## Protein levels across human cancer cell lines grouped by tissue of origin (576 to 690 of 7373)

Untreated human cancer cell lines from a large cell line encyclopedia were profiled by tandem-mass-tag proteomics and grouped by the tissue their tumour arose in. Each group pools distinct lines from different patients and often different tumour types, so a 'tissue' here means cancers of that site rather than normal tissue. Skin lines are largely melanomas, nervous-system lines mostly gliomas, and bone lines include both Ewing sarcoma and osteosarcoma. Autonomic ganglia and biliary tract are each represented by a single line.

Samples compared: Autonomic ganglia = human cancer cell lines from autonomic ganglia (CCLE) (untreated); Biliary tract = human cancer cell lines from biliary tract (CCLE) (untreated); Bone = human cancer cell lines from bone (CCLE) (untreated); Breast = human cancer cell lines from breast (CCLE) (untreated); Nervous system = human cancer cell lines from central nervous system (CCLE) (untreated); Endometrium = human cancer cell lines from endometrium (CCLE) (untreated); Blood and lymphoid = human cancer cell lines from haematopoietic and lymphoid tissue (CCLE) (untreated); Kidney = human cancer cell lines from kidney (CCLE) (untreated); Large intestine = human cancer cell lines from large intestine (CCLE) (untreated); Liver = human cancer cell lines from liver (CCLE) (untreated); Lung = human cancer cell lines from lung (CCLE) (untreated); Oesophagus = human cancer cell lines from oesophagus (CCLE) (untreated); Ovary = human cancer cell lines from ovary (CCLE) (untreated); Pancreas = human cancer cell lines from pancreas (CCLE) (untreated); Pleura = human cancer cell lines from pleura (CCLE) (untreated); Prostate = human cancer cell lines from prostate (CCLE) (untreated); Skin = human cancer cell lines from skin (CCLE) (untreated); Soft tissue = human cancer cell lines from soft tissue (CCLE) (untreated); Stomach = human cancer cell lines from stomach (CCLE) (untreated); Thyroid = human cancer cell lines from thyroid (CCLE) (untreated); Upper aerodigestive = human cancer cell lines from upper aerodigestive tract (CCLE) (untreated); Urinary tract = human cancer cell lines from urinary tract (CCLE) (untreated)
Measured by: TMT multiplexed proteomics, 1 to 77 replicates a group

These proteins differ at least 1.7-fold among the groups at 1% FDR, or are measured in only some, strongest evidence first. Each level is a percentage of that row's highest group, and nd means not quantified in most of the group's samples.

gene	Autonomic ganglia	Biliary tract	Bone	Breast	Nervous system	Endometrium	Blood and lymphoid	Kidney	Large intestine	Liver	Lung	Oesophagus	Ovary	Pancreas	Pleura	Prostate	Skin	Soft tissue	Stomach	Thyroid	Upper aerodigestive	Urinary tract
SEC14L2	39	53	24	44	69	33	12	84	32	31	37	30	26	49	95	45	48	47	48	100	41	31
MB	6	6	3	25	nd	nd	3	3	5	nd	4	5	nd	6	nd	100	nd	6	6	<1	5	3
RANBP1	38	15	50	29	18	32	100	40	40	29	30	28	26	21	23	32	36	32	33	23	25	37
ENPEP	nd	nd	100	3	nd	nd	nd	8	3	3	nd	nd	nd	nd	2	nd	4	nd	4	nd	nd	4
CAMSAP3	9	49	33	62	20	58	18	37	65	81	35	56	44	50	29	100	18	16	81	11	39	35
TUFT1	21	100	26	35	21	35	9	33	29	36	26	42	29	32	30	28	14	26	36	26	39	43
CRIM1	14	74	10	16	37	19	7	38	18	30	19	23	30	29	100	15	12	15	15	41	27	27
DPYSL3	80	11	37	9	90	9	12	100	10	19	20	11	19	15	26	38	26	8	22	96	9	25
TCF4	100	6	37	nd	16	4	62	nd	nd	nd	nd	nd	7	2	11	nd	nd	24	nd	13	5	nd
MYO1B	21	88	43	35	33	42	12	43	31	54	35	65	24	34	56	23	31	16	26	73	100	27
PPP1R1B	3	6	nd	5	2	nd	nd	nd	30	nd	4	nd	nd	4	6	3	nd	3	100	10	nd	nd
GPA33	5	11	nd	4	3	13	5	nd	100	4	5	7	nd	8	5	12	4	4	17	9	nd	nd
FCHO2	37	86	38	49	64	69	23	79	54	59	57	47	66	68	92	43	46	43	52	100	47	61
PDLIM1	9	44	14	36	53	33	55	77	57	75	31	84	55	56	24	17	16	9	78	46	100	80
NCF4	nd	nd	15	nd	19	15	100	nd	nd	nd	nd	nd	nd	nd	17	22	nd	17	nd	16	nd	nd
LAT2	16	8	8	nd	7	8	100	nd	nd	nd	nd	nd	7	19	nd	nd	nd	7	nd	7	nd	nd
BLOC1S5	49	35	32	42	33	39	100	43	58	36	41	34	35	32	27	39	43	27	49	26	30	41
SEMA4B	42	34	28	35	35	52	17	78	33	35	37	48	43	78	20	36	19	29	43	48	100	52
PLAU	25	6	8	12	31	9	7	17	9	9	24	28	18	58	21	9	6	29	11	100	41	31
TFAP2C	34	nd	17	100	63	38	12	24	29	25	31	77	34	22	36	50	54	17	31	27	79	53
PDCD4	33	41	20	33	19	23	100	33	51	35	30	27	31	30	42	35	31	27	32	29	27	26
NCF1B	24	23	11	nd	17	13	100	nd	nd	nd	nd	nd	nd	nd	nd	nd	nd	10	nd	12	nd	nd
CFL1	57	21	29	44	27	27	100	39	37	32	35	26	34	32	36	36	40	34	41	29	31	41
FRS2	67	16	100	49	51	70	15	51	31	43	39	55	39	32	33	67	35	56	45	43	56	70
TUSC3	26	82	33	31	40	36	10	26	17	20	30	25	32	16	46	25	37	70	17	100	28	43
EFNB2	45	61	9	39	55	36	10	56	72	13	29	100	70	93	11	55	12	13	98	31	63	58
ENPP1	5	38	100	22	52	17	10	19	14	58	27	13	24	22	26	32	42	44	14	36	19	18
PLEKHA2	20	15	20	22	24	32	44	100	26	16	21	23	20	22	25	11	24	11	20	25	23	27
PAK2	45	22	27	41	28	38	100	41	39	31	35	33	29	33	40	36	39	30	39	37	28	35
PPFIBP1	79	90	57	47	85	74	22	78	70	49	50	82	85	61	87	44	95	100	41	94	72	48
ARPP19	46	18	34	30	26	25	100	37	38	24	29	26	18	24	21	32	34	33	30	18	20	30
ACP1	32	17	30	37	26	32	100	36	44	38	36	27	31	24	30	31	34	32	41	33	25	23
FLNB	31	80	21	54	53	36	17	84	54	54	44	45	75	86	45	88	19	24	78	100	48	83
LYST	nd	nd	22	34	46	21	30	29	25	22	27	31	19	28	32	14	100	22	26	nd	28	35
FAAH	3	nd	18	31	9	35	9	14	41	12	12	20	14	19	4	100	8	6	44	3	23	13
GLUD2	31	100	3	12	5	6	2	11	2	17	5	5	13	7	1	11	50	4	2	3	3	6
STMN4	52	nd	36	29	21	22	100	20	21	20	25	11	23	27	nd	24	24	21	19	26	11	32
PHLDB1	30	100	40	32	54	45	16	65	30	31	30	34	47	34	39	25	42	39	26	54	28	37
PLCD3	22	100	18	25	32	30	13	36	35	27	23	31	50	37	25	26	21	21	45	20	24	27
ANK2	20	36	13	10	33	9	9	23	9	18	17	11	22	12	40	15	25	100	15	11	13	13
FADS2	21	4	61	14	34	10	15	16	5	13	24	4	9	5	100	58	4	7	4	2	6	8
ADIRF	10	18	25	83	13	7	8	15	87	11	12	46	14	47	90	42	12	10	26	100	65	16
SPATS2L	37	89	35	30	48	27	13	77	38	54	39	41	37	91	88	33	34	87	47	100	60	49
UGT1A3	nd	100	3	4	3	3	3	43	4	6	3	6	3	5	3	3	3	3	7	2	6	11
ITGB2	9	41	26	14	10	10	100	19	11	16	14	13	13	20	15	19	11	10	15	8	24	9
EDIL3	8	11	29	10	71	8	9	60	6	28	11	12	9	11	25	11	10	8	9	100	16	9
GMFB	43	18	50	42	29	38	100	33	46	36	37	25	33	35	25	47	38	41	45	31	24	28
H0YHG0	42	27	49	37	24	42	100	37	42	40	38	41	43	47	28	42	34	31	40	19	43	43
LRATD2	30	18	100	45	20	43	9	26	33	17	26	45	42	36	26	46	35	8	40	23	29	28
CRYAB	5	88	8	13	19	11	7	100	9	9	7	11	35	7	8	14	22	12	11	8	21	7
CCDC25	64	22	34	32	25	28	100	31	41	32	35	34	32	31	29	39	41	42	49	24	23	33
SGSH	46	47	43	48	75	61	17	37	28	61	41	35	50	25	34	100	55	72	28	69	42	63
HSD17B11	48	100	29	15	31	32	30	48	63	70	62	25	55	83	39	47	57	45	43	29	18	44
POLR2M	56	21	45	35	28	28	100	35	45	37	37	42	34	35	25	33	43	28	39	34	27	31
PPA1	39	21	35	38	22	43	100	33	64	32	37	32	48	34	30	56	26	38	50	18	35	30
LRCH2	100	2	16	nd	16	4	3	4	3	3	5	3	5	3	23	nd	9	7	3	30	5	8
IL1RAP	nd	46	65	27	46	27	18	21	15	31	23	41	26	38	20	19	79	13	31	56	100	43
CGGBP1	57	28	55	36	29	32	100	31	48	37	35	30	35	36	24	55	58	33	41	28	28	45
CDK6	85	52	12	21	31	23	100	78	42	41	36	34	22	32	29	20	41	71	34	28	32	20
TPD52L1	21	71	43	77	22	100	14	85	59	38	38	80	50	32	21	48	30	15	15	19	59	41
GULP1	78	100	20	23	47	28	10	64	28	36	39	32	33	54	26	50	40	23	46	34	17	23
SMURF2	8	9	5	6	8	5	3	6	6	5	6	6	6	8	100	9	5	5	5	23	7	7
PTPRS	54	46	100	45	44	45	16	29	20	34	30	58	38	30	45	43	29	69	23	52	43	39
NPC1	15	100	12	16	40	13	10	30	12	23	17	17	17	18	38	20	25	23	18	24	23	19
CELSR1	20	69	38	45	44	92	18	100	25	27	37	75	51	58	23	34	29	36	21	34	98	32
IRF4	8	12	10	nd	9	9	100	17	nd	13	nd	11	nd	13	7	nd	60	11	14	8	9	nd
F3	12	18	12	20	36	24	9	20	20	20	16	95	28	68	36	14	10	12	24	78	100	83
MBP	42	28	13	34	11	88	88	42	52	43	55	71	42	88	54	84	38	13	61	29	100	78
AKNA	16	13	40	nd	15	24	100	nd	20	nd	25	18	21	22	13	27	nd	20	16	21	17	22
TSTD1	31	27	12	64	7	28	34	21	56	16	27	38	34	35	10	100	11	8	40	17	26	24
LYPD3	14	9	7	77	11	10	7	14	12	17	16	78	15	54	10	21	12	11	8	78	100	44
FOXA1	2	nd	nd	37	7	11	6	8	19	42	16	17	12	15	9	100	7	5	30	6	59	11
FAM83G	nd	nd	15	23	20	20	10	6	25	21	18	38	13	22	100	12	11	10	36	19	22	19
RASSF8	27	100	18	18	28	21	9	36	9	22	16	19	25	23	22	20	37	24	14	30	15	19
RAB12	66	59	59	77	100	58	27	58	34	46	61	72	70	57	77	42	53	64	55	86	88	85
TXNL1	55	27	35	42	38	39	100	43	40	30	42	33	33	25	40	61	39	37	42	41	24	37
RAB32	34	43	14	23	60	28	10	50	17	36	27	37	36	35	100	18	57	35	26	75	48	29
LGALS1	64	19	10	37	67	25	19	63	6	27	18	20	39	24	46	16	56	43	11	100	26	43
ERBB4	34	55	23	61	41	46	12	51	44	51	34	100	65	46	65	30	20	29	46	70	60	36
CLGN	26	29	43	11	17	16	11	15	8	24	23	10	43	13	12	100	7	13	7	20	12	30
REEP3	35	nd	39	50	78	45	16	61	40	44	44	51	58	68	69	44	37	40	42	52	100	51
CD84	nd	nd	4	nd	4	3	100	nd	nd	nd	nd	nd	nd	nd	2	nd	nd	3	nd	nd	nd	nd
NFATC1	7	19	39	24	14	23	100	30	16	17	nd	17	27	19	26	18	37	39	15	15	nd	16
GOLGA4	39	45	68	67	100	73	27	50	41	46	50	74	53	61	68	69	67	64	51	83	60	62
VAMP8	6	63	12	64	9	42	64	62	55	56	40	81	59	76	34	39	20	12	52	20	100	36
TFPI2	nd	2	2	2	9	4	2	6	1	3	4	2	6	5	8	2	2	2	1	100	<1	8
FAP	nd	nd	8	5	8	4	4	4	5	5	5	3	4	4	42	nd	13	6	3	100	6	nd
VGF	100	nd	4	3	3	3	3	3	4	3	4	3	3	4	4	3	18	3	4	4	3	2
ARHGEF5	26	nd	27	74	30	66	18	84	95	50	48	77	54	75	29	100	24	21	62	23	51	70
ACP5	15	nd	11	13	nd	nd	12	13	14	15	12	15	11	nd	9	12	100	15	10	4	15	11
DNAJC8	52	36	40	42	34	45	100	43	47	40	47	35	36	41	30	54	47	46	41	29	34	43
JAG1	14	64	18	17	25	43	9	44	26	67	17	64	24	26	14	26	17	20	31	28	100	59
PLBD1	15	15	11	24	13	13	11	19	34	42	19	21	32	87	17	13	12	24	100	6	20	32
CDH11	18	5	100	3	38	2	2	2	3	nd	4	3	2	3	12	2	nd	5	5	67	6	3
SNX24	nd	nd	58	48	56	68	14	48	34	43	49	34	46	41	81	31	44	52	35	100	28	39
FGF2	nd	5	6	4	25	6	3	71	3	11	7	8	6	9	100	7	7	26	4	nd	8	5
PARP4	19	38	18	21	53	15	17	100	53	25	27	23	27	42	46	17	39	19	48	65	28	34
COL7A1	26	25	51	13	69	10	10	100	11	25	14	46	13	17	13	13	13	11	14	33	42	49
RAB11FIP5	29	46	26	27	55	34	14	59	23	40	29	33	57	41	100	46	30	39	47	54	43	45
MYLK	13	64	19	17	100	22	13	65	11	38	14	12	24	13	15	14	15	10	9	21	22	23
DYSF	6	100	8	13	25	12	8	32	11	22	18	15	14	37	74	14	11	35	15	38	25	16
TMBIM1	27	81	27	38	57	22	12	48	33	57	41	30	50	73	100	39	37	36	52	79	99	50
UBTD1	nd	32	18	26	63	51	11	39	28	27	32	31	46	41	100	26	37	50	43	99	43	37
CARD8	22	22	26	nd	20	20	100	24	18	28	26	20	25	18	21	23	22	22	25	36	20	18
LTBR	91	48	33	46	24	61	9	84	44	49	51	71	50	71	87	73	54	17	60	39	100	82
GSDME	31	33	20	15	37	14	14	89	9	28	23	18	32	23	100	13	32	20	11	73	27	42
FCRLA	14	12	7	14	18	12	23	14	13	16	14	13	13	15	10	14	100	13	13	18	16	18
LZTS1	16	21	56	10	25	21	11	10	10	14	13	12	14	10	9	9	100	18	11	9	15	14
LIMCH1	100	40	43	53	38	39	10	39	17	24	46	46	54	36	67	73	21	28	20	70	14	49
NRP1	33	23	26	32	100	18	8	57	17	45	23	18	15	38	52	65	15	25	18	70	24	24
NHERF2	38	18	49	51	70	71	14	20	35	41	32	37	75	72	38	100	28	27	45	23	30	25
BICC1	nd	92	9	nd	17	18	7	100	nd	26	10	nd	15	9	12	nd	9	nd	7	24	nd	8
TMEM181	37	19	69	49	100	51	25	45	50	66	57	53	44	59	65	52	69	65	58	87	68	57
PRSS8	12	33	15	100	10	47	10	12	50	11	16	71	27	44	9	66	7	14	73	15	72	23
PLCB4	35	7	13	18	15	38	10	100	13	12	16	12	27	13	21	91	16	12	25	49	12	14